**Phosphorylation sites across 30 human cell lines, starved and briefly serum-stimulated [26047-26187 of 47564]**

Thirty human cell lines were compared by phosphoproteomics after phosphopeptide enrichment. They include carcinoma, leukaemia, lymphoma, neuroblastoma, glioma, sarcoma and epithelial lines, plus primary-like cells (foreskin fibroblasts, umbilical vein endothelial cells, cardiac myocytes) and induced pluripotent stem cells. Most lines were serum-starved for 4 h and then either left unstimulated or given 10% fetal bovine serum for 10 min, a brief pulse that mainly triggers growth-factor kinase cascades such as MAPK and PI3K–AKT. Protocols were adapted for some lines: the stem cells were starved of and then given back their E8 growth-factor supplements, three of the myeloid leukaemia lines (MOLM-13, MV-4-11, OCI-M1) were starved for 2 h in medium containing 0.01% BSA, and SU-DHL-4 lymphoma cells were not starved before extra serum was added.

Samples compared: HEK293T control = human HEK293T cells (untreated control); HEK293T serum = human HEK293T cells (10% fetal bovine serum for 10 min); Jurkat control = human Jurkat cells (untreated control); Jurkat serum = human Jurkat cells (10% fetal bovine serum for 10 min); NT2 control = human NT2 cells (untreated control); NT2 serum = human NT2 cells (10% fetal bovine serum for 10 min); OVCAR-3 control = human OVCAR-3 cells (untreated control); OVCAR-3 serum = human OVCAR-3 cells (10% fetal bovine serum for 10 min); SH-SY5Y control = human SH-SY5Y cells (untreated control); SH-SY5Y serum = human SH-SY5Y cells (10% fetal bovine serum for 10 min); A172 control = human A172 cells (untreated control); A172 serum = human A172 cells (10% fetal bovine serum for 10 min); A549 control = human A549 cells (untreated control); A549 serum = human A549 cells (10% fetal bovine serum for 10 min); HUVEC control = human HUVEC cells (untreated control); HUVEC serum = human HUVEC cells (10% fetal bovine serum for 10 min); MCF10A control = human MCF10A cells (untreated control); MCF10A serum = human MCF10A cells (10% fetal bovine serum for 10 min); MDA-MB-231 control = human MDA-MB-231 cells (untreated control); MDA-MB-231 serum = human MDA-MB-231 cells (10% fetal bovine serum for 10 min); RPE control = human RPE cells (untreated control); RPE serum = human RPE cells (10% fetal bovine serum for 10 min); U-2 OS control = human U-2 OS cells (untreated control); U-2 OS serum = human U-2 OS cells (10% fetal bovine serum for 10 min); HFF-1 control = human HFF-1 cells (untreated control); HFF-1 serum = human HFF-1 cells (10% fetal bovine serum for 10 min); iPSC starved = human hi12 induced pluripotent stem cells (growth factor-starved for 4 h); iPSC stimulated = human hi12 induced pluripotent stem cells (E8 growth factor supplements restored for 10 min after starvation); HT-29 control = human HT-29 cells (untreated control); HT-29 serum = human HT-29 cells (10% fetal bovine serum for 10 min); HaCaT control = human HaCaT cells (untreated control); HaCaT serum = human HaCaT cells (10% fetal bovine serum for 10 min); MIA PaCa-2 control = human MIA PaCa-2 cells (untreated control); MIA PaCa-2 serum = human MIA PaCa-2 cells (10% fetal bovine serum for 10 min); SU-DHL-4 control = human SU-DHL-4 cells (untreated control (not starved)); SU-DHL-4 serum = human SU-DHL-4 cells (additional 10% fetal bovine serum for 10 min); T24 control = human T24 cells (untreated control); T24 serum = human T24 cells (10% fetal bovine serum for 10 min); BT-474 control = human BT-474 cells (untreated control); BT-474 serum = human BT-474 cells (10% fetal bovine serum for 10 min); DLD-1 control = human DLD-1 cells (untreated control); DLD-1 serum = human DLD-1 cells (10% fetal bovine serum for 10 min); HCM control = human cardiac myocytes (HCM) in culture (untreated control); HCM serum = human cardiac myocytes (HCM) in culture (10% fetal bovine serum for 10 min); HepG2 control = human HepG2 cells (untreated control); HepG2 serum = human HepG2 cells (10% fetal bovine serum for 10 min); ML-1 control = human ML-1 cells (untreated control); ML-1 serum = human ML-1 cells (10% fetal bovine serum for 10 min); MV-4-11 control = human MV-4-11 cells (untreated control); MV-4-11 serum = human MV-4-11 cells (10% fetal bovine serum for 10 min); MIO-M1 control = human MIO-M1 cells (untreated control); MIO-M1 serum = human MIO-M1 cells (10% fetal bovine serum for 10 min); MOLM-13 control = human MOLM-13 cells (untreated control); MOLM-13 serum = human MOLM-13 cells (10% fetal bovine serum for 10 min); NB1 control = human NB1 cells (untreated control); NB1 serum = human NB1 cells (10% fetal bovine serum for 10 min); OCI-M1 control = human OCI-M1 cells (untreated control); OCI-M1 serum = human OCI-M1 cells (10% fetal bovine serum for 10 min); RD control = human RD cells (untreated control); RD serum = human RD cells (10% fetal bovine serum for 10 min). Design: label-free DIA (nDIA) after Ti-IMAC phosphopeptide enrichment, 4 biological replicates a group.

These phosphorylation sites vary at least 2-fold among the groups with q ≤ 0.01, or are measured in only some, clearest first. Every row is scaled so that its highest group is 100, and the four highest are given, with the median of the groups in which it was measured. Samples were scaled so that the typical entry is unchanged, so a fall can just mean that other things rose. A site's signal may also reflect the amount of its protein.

PPP1R9B S94 [Q96SB3] [BT-474 serum (100), BT-474 control (82), MIO-M1 serum (57), ML-1 serum (38), median of 22 (8)]
FRMD4A S690 [Q9P2Q2] [HCM serum (100), HCM control (46), RPE serum (20), MIO-M1 serum (17), median of 12 (10)]
GIT1 S362 [Q9Y2X7] [MIA PaCa-2 serum (100), NB1 serum (100), SH-SY5Y control (94), NB1 control (90), median of 60 (35)]
RTKN Y450 [Q9BST9] [HaCaT control (100), HaCaT serum (87), MCF10A serum (65), MCF10A control (45), median of 32 (14)]
ABLIM3 Y605 [O94929] [HFF-1 serum (100), RPE serum (91), MCF10A serum (50), HFF-1 control (48), median of 12 (14)]
RASAL2 S1119 [Q9UJF2] [HaCaT serum (100), T24 control (93), MDA-MB-231 serum (93), MDA-MB-231 control (84), median of 44 (34)]
SLC8A1 S284 [P32418] [HFF-1 control (100), ML-1 control (34), RPE serum (34), MIO-M1 serum (23), median of 20 (11)]
MICAL3 S1745 [Q7RTP6] [T24 serum (100), OVCAR-3 serum (82), OVCAR-3 control (74), BT-474 serum (72), median of 20 (40)]
ATAD2 S337 [Q6PL18] [MOLM-13 control (100), HT-29 serum (92), MOLM-13 serum (88), T24 serum (49), median of 24 (20)]
PDZD2 S948 [O15018] [BT-474 control (100), NB1 control (60), NB1 serum (58), BT-474 serum (42), median of 22 (17)]
MAP3K3 S311 [Q99759] [HUVEC control (100), HFF-1 control (80), HUVEC serum (71), HCM control (62), median of 16 (26)]
F2RL3 S369 [Q96RI0] [MV-4-11 control (100), OCI-M1 serum (86), OCI-M1 control (80), MV-4-11 serum (<1)]
AP5Z1 S776 [O43299] [MIO-M1 serum (100), MV-4-11 serum (98), MV-4-11 control (96), MIO-M1 control (87), median of 26 (37)]
SCNM1 S144 [Q9BWG6] [NT2 serum (100), HEK293T control (99), OCI-M1 serum (99), NT2 control (96), median of 20 (40)]
RAC1 T167 [P63000] [SU-DHL-4 control (100), SU-DHL-4 serum (70), HFF-1 control (36), HFF-1 serum (29), median of 10 (16)]
CNKSR3 S466 [Q6P9H4] [HEK293T serum (100), HEK293T control (92), HepG2 control (90), HepG2 serum (85), median of 18 (30)]
SHC3 S14 [Q92529] [RPE serum (100), HCM serum (74), HCM control (53), MIA PaCa-2 serum (10), median of 10 (9)]
PARG S197 [Q86W56] [U-2 OS serum (100), MV-4-11 serum (80), iPSC stimulated (78), Jurkat serum (66), median of 36 (12)]
TTN Y15800 [Q8WZ42] [Jurkat control (100), OVCAR-3 control (81), Jurkat serum (52), OVCAR-3 serum (46), median of 6 (46)]
ZCCHC2 S754 [Q9C0B9] [HepG2 serum (100), HepG2 control (78), BT-474 serum (64), BT-474 control (47), median of 12 (12)]
TUBA1B S277 [P68363] [MOLM-13 control (100), MOLM-13 serum (54), SU-DHL-4 serum (52), OCI-M1 control (50), median of 16 (6)]
TOR4A S97 [Q9NXH8] [RPE serum (100), MDA-MB-231 serum (100), HaCaT serum (47), MDA-MB-231 control (27), median of 18 (9)]
RSBN1L T285 [Q6PCB5] [SU-DHL-4 serum (100), SU-DHL-4 control (92), OCI-M1 control (89), MIO-M1 control (77), median of 30 (39)]
SBF2 S1263 [Q86WG5] [HUVEC control (100), HUVEC serum (81), T24 control (46), T24 serum (39), median of 14 (9)]
CCDC6 S352 [Q16204] [HT-29 control (100), HT-29 serum (89), HaCaT control (85), BT-474 control (82), median of 60 (39)]
EEF1AKMT2 S21 [Q5JPI9] [OVCAR-3 control (100), NB1 control (99), RPE control (98), HFF-1 control (94), median of 60 (58)]
TRAPPC8 S657 [Q9Y2L5] [HUVEC control (100), HepG2 control (24), NB1 control (24), OCI-M1 serum (15), median of 22 (6)]
SYMPK S1173 [Q92797] [MOLM-13 serum (100), MOLM-13 control (87), SU-DHL-4 serum (80), MV-4-11 control (79), median of 60 (39)]
CTNNA2 T535 [P26232] [SH-SY5Y serum (100), SH-SY5Y control (78), NT2 serum (1), NT2 control (<1)]
PROM1 Y852 [O43490] [HT-29 control (100), HT-29 serum (83), NT2 control (40), NT2 serum (26), median of 8 (18)]
PTBP2 S434 [Q9UKA9] [SU-DHL-4 control (100), SU-DHL-4 serum (73), Jurkat serum (5), RD control (4), median of 14 (2)]
PTK2 Y925 [Q05397] [HT-29 control (100), RPE control (80), HFF-1 control (74), HT-29 serum (70), median of 18 (37)]
VCL S272 [P18206] [T24 control (100), T24 serum (94), OVCAR-3 serum (80), OVCAR-3 control (47), median of 10 (13)]
NHSL2 Y1012 [Q5HYW2] [HCM control (100), ML-1 control (27), HFF-1 serum (24), MIO-M1 serum (17), median of 26 (4)]
SRPRA S177 [P08240] [T24 serum (100), T24 control (85), HT-29 control (84), HT-29 serum (72), median of 42 (30)]
CDK11B T751 [P21127] [MDA-MB-231 control (100), SU-DHL-4 serum (98), MDA-MB-231 serum (90), MV-4-11 control (89), median of 60 (61)]
SNW1 S92 [Q13573] [Jurkat serum (100), Jurkat control (60), MV-4-11 control (54), OCI-M1 control (51), median of 28 (25)]
DDHD1 S139 [Q8NEL9] [A549 control (100), HepG2 serum (81), A549 serum (76), HepG2 control (70), median of 20 (19)]
PARD3 S143 [Q8TEW0] [A549 control (100), A549 serum (83), MCF10A control (75), MCF10A serum (66), median of 16 (25)]
NOC2L S146 [Q9Y3T9] [MOLM-13 serum (100), MOLM-13 control (61), OCI-M1 serum (2), OCI-M1 control (<1)]
GPALPP1 S105 [Q8IXQ4] [HT-29 control (100), HT-29 serum (96), SU-DHL-4 control (93), HepG2 serum (80), median of 60 (42)]
RASAL3 S831 [Q86YV0] [MV-4-11 control (100), MV-4-11 serum (76), SU-DHL-4 control (55), SU-DHL-4 serum (47), median of 10 (33)]
DDX5 T281 [P17844] [MOLM-13 serum (100), MOLM-13 control (90), SU-DHL-4 control (30), SU-DHL-4 serum (20), median of 6 (20)]
GRB7 S76 [Q14451] [BT-474 serum (100), BT-474 control (76), HT-29 serum (16), HepG2 serum (9), median of 8 (2)]
IQGAP1 S934 [P46940] [MOLM-13 serum (100), MOLM-13 control (45), OCI-M1 serum (27), MV-4-11 serum (24), median of 12 (9)]
EIF3B S125 [P55884] [MIA PaCa-2 control (100), MIA PaCa-2 serum (100), HaCaT control (98), HaCaT serum (97), median of 20 (30)]
ATP5ME S66 [P56385] [Jurkat control (100), SU-DHL-4 serum (19), Jurkat serum (7), MIA PaCa-2 serum (6), median of 10 (4)]
ATIC T295 [P31939] [MOLM-13 serum (100), MOLM-13 control (67), OCI-M1 serum (27), OCI-M1 control (23), median of 10 (19)]
TAF3 T237 [Q5VWG9] [HCM control (100), HEK293T control (64), HEK293T serum (53), HaCaT control (41), median of 26 (19)]
RREB1 S1175 [Q92766] [MOLM-13 control (100), Jurkat control (40), Jurkat serum (28), MOLM-13 serum (<1), median of 6 (<1)]
HNF1B S49 [P35680] [HT-29 serum (100), HT-29 control (89), A549 control (73), A549 serum (67), median of 10 (31)]
RHOBTB3 Y28 [O94955] [DLD-1 serum (100), HaCaT control (72), HaCaT serum (66), HFF-1 serum (60), median of 26 (7)]
NSFL1C S189 [Q9UNZ2] [MIO-M1 serum (100), T24 control (64), MIO-M1 control (63), HT-29 serum (48), median of 14 (20)]
C2orf49 S143 [Q9BVC5] [U-2 OS serum (100), MIA PaCa-2 serum (73), MDA-MB-231 serum (63), DLD-1 serum (59), median of 8 (16)]
ZBTB16 S256 [Q05516] [OCI-M1 serum (100), OCI-M1 control (86), MCF10A serum (16), HUVEC serum (14), median of 12 (6)]
SRRM2 S387 [Q9UQ35] [MIA PaCa-2 control (100), MOLM-13 control (88), MIA PaCa-2 serum (78), RD serum (69), median of 26 (38)]
TP53BP1 S1034 [Q12888] [ML-1 control (100), RD control (93), ML-1 serum (91), RD serum (78), median of 8 (44)]
FAM168B S6 [A1KXE4] [SH-SY5Y control (100), SH-SY5Y serum (81), T24 control (66), RD control (61), median of 60 (33)]
BTK T410 [Q06187] [SU-DHL-4 control (100), SU-DHL-4 serum (75), OCI-M1 control (31), OCI-M1 serum (23), median of 8 (14)]
HNRNPC T9 [P07910] [MOLM-13 serum (100), MOLM-13 control (96), SU-DHL-4 control (89), SU-DHL-4 serum (74), median of 10 (25)]
AHNAK2 S1785 and/or S1788 [Q8IVF2] [HFF-1 serum (100), HFF-1 control (58), MIA PaCa-2 serum (14), MIA PaCa-2 control (9), median of 8 (8)]
SEPTIN7 S14 [Q16181] [HCM serum (100), RPE serum (84), U-2 OS serum (77), HFF-1 serum (73), median of 14 (7)]
PPP1R9A S187 [Q9ULJ8] [HepG2 control (100), HT-29 serum (64), A549 control (55), A549 serum (48), median of 18 (17)]
SMARCAL1 S151 [Q9NZC9] [MCF10A serum (100), RPE serum (97), Jurkat control (96), Jurkat serum (89), median of 60 (56)]
PEX14 T16 [O75381] [SH-SY5Y serum (100), SH-SY5Y control (97), HepG2 control (47), HepG2 serum (42), median of 12 (25)]
IQGAP1 S19 [P46940] [HFF-1 serum (100), MIO-M1 serum (76), HCM serum (54), A549 serum (50), median of 30 (28)]
UBAP2L T291 [Q14157] [iPSC stimulated (100), iPSC starved (95), NB1 control (72), NB1 serum (68), median of 10 (13)]
USP10 S211 [Q14694] [A549 control (100), NT2 serum (99), MIA PaCa-2 serum (86), NT2 control (85), median of 60 (55)]
CPEB3 S192 [Q8NE35] [NB1 control (100), HaCaT control (79), NB1 serum (79), HaCaT serum (70), median of 42 (19)]
HERC2 S2454 [O95714] [A549 serum (100), A549 control (97), A172 control (79), T24 control (71), median of 60 (38)]
ANKRD11 T1798 [Q6UB99] [U-2 OS serum (100), SH-SY5Y serum (94), A172 control (91), A172 serum (89), median of 36 (41)]
PRKCI S7 [P41743] [OVCAR-3 serum (100), OVCAR-3 control (63), iPSC starved (25), NT2 serum (24), median of 18 (14)]
KIAA1614 S365 [Q5VZ46] [RD control (100), RD serum (68), HFF-1 serum (19), HFF-1 control (15), median of 8 (9)]
HELZ S1614 [P42694] [MCF10A control (100), HEK293T control (75), SU-DHL-4 serum (70), HT-29 serum (69), median of 60 (37)]
ZFC3H1 S1304 [O60293] [Jurkat serum (100), Jurkat control (84), A172 control (78), A172 serum (52), median of 28 (33)]
R3HDM1 S884 [Q15032] [RD control (100), RD serum (66), HCM control (46), NB1 control (42), median of 8 (13)]
SYNPO2 S1079 [Q9UMS6] [SH-SY5Y control (100), SH-SY5Y serum (56), HCM control (32), RD control (8), median of 10 (5)]
DOCK1 S1681 [Q14185] [T24 control (100), HEK293T control (96), HaCaT control (85), HT-29 control (75), median of 16 (21)]
SHROOM3 S391 [Q8TF72] [BT-474 control (100), OVCAR-3 serum (96), ML-1 serum (70), DLD-1 control (66), median of 14 (35)]
EIF4ENIF1 T792 [Q9NRA8] [MV-4-11 serum (100), MV-4-11 control (80), BT-474 serum (74), HUVEC control (73), median of 58 (33)]
PHF20L1 S478 [A8MW92] [MV-4-11 control (100), MV-4-11 serum (87), HaCaT serum (19), Jurkat control (15), median of 10 (9)]
SHISA7 T512 [A6NL88] [MV-4-11 control (100), MV-4-11 serum (94), MOLM-13 serum (<1), MOLM-13 control (<1)]
FILIP1L Y930 [Q4L180] [HUVEC control (100), HUVEC serum (81), HepG2 serum (42), MIO-M1 serum (41), median of 16 (28)]
IRF2BP1 S186 [Q8IU81] [SH-SY5Y control (100), HepG2 control (89), HepG2 serum (88), SH-SY5Y serum (84), median of 60 (39)]
SRRM2 S1982 [Q9UQ35] [SU-DHL-4 serum (100), SU-DHL-4 control (78), HEK293T control (66), Jurkat control (57), median of 8 (56)]
TTN S33201 [Q8WZ42] [RD control (100), RD serum (87), HCM control (2), HCM serum (<1)]
WIPF2 S144 [Q8TF74] [HaCaT control (100), MIA PaCa-2 control (100), iPSC starved (56), HT-29 control (54), median of 28 (23)]
CERT1 S126 [Q9Y5P4] [OVCAR-3 serum (100), NB1 serum (57), HaCaT control (43), OVCAR-3 control (41), median of 40 (12)]
AHNAK S5289 [Q09666] [HFF-1 serum (100), OVCAR-3 serum (43), HFF-1 control (34), HUVEC control (33), median of 14 (14)]
ZNF532 S426 [Q9HCE3] [iPSC starved (100), iPSC stimulated (92), HaCaT serum (15), RPE control (13), median of 10 (11)]
THRAP3 S268 [Q9Y2W1] [MIA PaCa-2 control (100), SU-DHL-4 serum (80), SU-DHL-4 control (80), NT2 control (79), median of 26 (46)]
DNAJA1 S188 [P31689] [Jurkat control (100), Jurkat serum (100), RD control (71), ML-1 control (64), median of 22 (22)]
AFF4 S814 [Q9UHB7] [HaCaT serum (100), HaCaT control (97), A549 control (92), A549 serum (88), median of 60 (52)]
ELAC2 S208 [Q9BQ52] [MDA-MB-231 serum (100), HEK293T serum (85), HEK293T control (82), MOLM-13 control (69), median of 48 (27)]
AHNAK2 S4517 [Q8IVF2] [HCM control (100), HCM serum (45), HFF-1 control (26), HFF-1 serum (26), median of 20 (12)]
KLF16 S99 [Q9BXK1] [HepG2 serum (100), HepG2 control (100), MV-4-11 serum (96), A549 serum (96), median of 58 (58)]
MATR3 S195 [P43243] [U-2 OS control (100), RD serum (64), U-2 OS serum (63), ML-1 serum (56), median of 56 (22)]
HYCC1 S422 [Q9BYI3] [ML-1 serum (100), ML-1 control (89), A172 control (54), A172 serum (45), median of 12 (17)]
RSF1 S1359 [Q96T23] [OVCAR-3 control (100), HT-29 serum (92), HT-29 control (90), MIA PaCa-2 serum (90), median of 56 (42)]
GATAD2B S340 [Q8WXI9] [MOLM-13 serum (100), MOLM-13 control (98), iPSC stimulated (10), iPSC starved (6), median of 6 (6)]
BAZ1B S161 [Q9UIG0] [SU-DHL-4 serum (100), Jurkat serum (81), SU-DHL-4 control (75), Jurkat control (73), median of 10 (14)]
ARFGEF2 S1528 [Q9Y6D5] [MDA-MB-231 serum (100), A549 serum (85), A549 control (83), MDA-MB-231 control (83), median of 60 (39)]
OSBPL1A S536 [Q9BXW6] [HCM control (100), HFF-1 serum (85), MOLM-13 serum (66), MOLM-13 control (63), median of 24 (19)]
PKP4 S515 [Q99569] [HepG2 serum (100), ML-1 serum (94), HFF-1 control (67), MIO-M1 serum (35), median of 12 (19)]
MTMR10 S769 [Q9NXD2] [A549 control (100), HUVEC control (81), A172 serum (70), A172 control (70), median of 32 (14)]
ZNF320 S452 [A2RRD8] [OCI-M1 control (100), OCI-M1 serum (98), iPSC starved (79), iPSC stimulated (73), median of 16 (27)]
ZNF692 S4 [Q9BU19] [Jurkat serum (100), OCI-M1 control (96), MOLM-13 control (87), Jurkat control (85), median of 16 (60)]
RTEL1 S882 [Q9NZ71] [T24 serum (100), DLD-1 serum (55), MV-4-11 control (48), U-2 OS serum (38), median of 26 (5)]
ZNF629 S706 [Q9UEG4] [ML-1 serum (100), NB1 serum (63), MV-4-11 serum (63), MV-4-11 control (46), median of 16 (5)]
CYLD S13 [Q9NQC7] [RPE serum (100), T24 serum (79), HFF-1 serum (75), HCM serum (71), median of 26 (11)]
PDCD4 S78 [Q53EL6] [SU-DHL-4 control (100), SU-DHL-4 serum (87), HaCaT control (74), HEK293T control (60), median of 16 (19)]
REPS1 S482 [Q96D71] [MCF10A serum (100), MCF10A control (91), HCM serum (87), MV-4-11 serum (76), median of 60 (31)]
MYO15B S2084 [Q96JP2] [A549 control (100), A549 serum (90), DLD-1 control (9), DLD-1 serum (7), median of 10 (6)]
KDM6A S878 [O15550] [BT-474 serum (100), BT-474 control (95), A549 control (38), HepG2 control (28), median of 16 (20)]
PNKP T118 [Q96T60] [MV-4-11 control (100), MV-4-11 serum (100), HepG2 serum (87), HT-29 control (84), median of 60 (46)]
TTLL4 S207 [Q14679] [RD serum (100), RD control (98), iPSC stimulated (72), iPSC starved (52), median of 22 (15)]
CLDN1 Y193 [O95832] [HaCaT serum (100), HaCaT control (46), T24 serum (2), T24 control (<1)]
GRAMD1A T12 [Q96CP6] [A549 control (100), OVCAR-3 control (90), SH-SY5Y serum (69), Jurkat control (56), median of 14 (8)]
BLTP3A T282 [Q6BDS2] [U-2 OS serum (100), DLD-1 serum (95), NB1 serum (93), MIA PaCa-2 serum (71), median of 26 (28)]
SRRM2 T885 [Q9UQ35] [SU-DHL-4 serum (100), SU-DHL-4 control (79), Jurkat control (70), NT2 control (66), median of 20 (34)]
ANK2 S2133 [Q01484] [NB1 serum (100), NB1 control (63), OVCAR-3 serum (3), OVCAR-3 control (1), median of 6 (1)]
SAMD14 S77 [Q8IZD0] [HFF-1 control (100), SH-SY5Y serum (84), SH-SY5Y control (73), HFF-1 serum (65), median of 18 (15)]
ZBTB40 S214 [Q9NUA8] [MV-4-11 control (100), MV-4-11 serum (99), HepG2 serum (80), HepG2 control (78), median of 60 (42)]
CTPS2 T447 [Q9NRF8] [NT2 serum (100), NT2 control (57), iPSC stimulated (53), NB1 control (40), median of 28 (22)]
FARP2 S1033 [O94887] [HCM serum (100), BT-474 serum (24), HFF-1 serum (7), HCM control (5), median of 6 (5)]
AJUBA S133 [Q96IF1] [ML-1 control (100), MDA-MB-231 serum (95), MDA-MB-231 control (94), DLD-1 serum (71), median of 18 (32)]
PDS5A S1223 [Q29RF7] [SH-SY5Y control (100), SH-SY5Y serum (97), RD serum (87), MOLM-13 control (62), median of 16 (22)]
C12orf57 S99 [Q99622] [NT2 serum (100), NT2 control (66), ML-1 control (39), SH-SY5Y control (37), median of 20 (14)]
AFF4 S1043 [Q9UHB7] [HaCaT serum (100), ML-1 serum (87), HaCaT control (79), MCF10A control (77), median of 60 (44)]
SNX14 T191 [Q9Y5W7] [MIO-M1 serum (100), ML-1 control (25), MIA PaCa-2 control (25), U-2 OS control (24), median of 16 (8)]
BRPF1 S926 [P55201] [MIO-M1 serum (100), Jurkat control (97), Jurkat serum (87), HEK293T control (76), median of 60 (20)]
NDC1 T440 [Q9BTX1] [Jurkat serum (100), OCI-M1 control (74), MOLM-13 control (72), Jurkat control (66), median of 24 (20)]
SETD2 S1216 [Q9BYW2] [Jurkat control (100), Jurkat serum (84), MV-4-11 control (84), MV-4-11 serum (56), median of 8 (48)]
TMEM94 S798 [Q12767] [RPE serum (100), HepG2 serum (85), HFF-1 serum (75), RPE control (72), median of 54 (27)]
TIMELESS S962 [Q9UNS1] [SU-DHL-4 serum (100), HEK293T control (74), SU-DHL-4 control (67), HEK293T serum (65), median of 12 (20)]
PRR14L S945 [Q5THK1] [OVCAR-3 serum (100), iPSC stimulated (89), iPSC starved (88), NB1 serum (74), median of 38 (36)]
RPL18 T136 [Q07020] [MOLM-13 serum (100), MOLM-13 control (99), ML-1 control (4), OCI-M1 control (3), median of 6 (3)]
KIF26B S220 [Q2KJY2] [NB1 serum (100), NB1 control (69), SH-SY5Y serum (8), ML-1 serum (8), median of 8 (3)]
RAB11FIP4 S253 [Q86YS3] [OVCAR-3 control (100), OVCAR-3 serum (52), BT-474 control (43), BT-474 serum (39), median of 16 (17)]
RIMBP3C S1302 [A6NJZ7] [MV-4-11 control (100), MV-4-11 serum (65), DLD-1 serum (15), MOLM-13 control (10), median of 12 (5)]
HNRNPA0 S84 [Q13151] [SU-DHL-4 control (100), HepG2 control (92), SU-DHL-4 serum (78), MOLM-13 control (54), median of 36 (20)]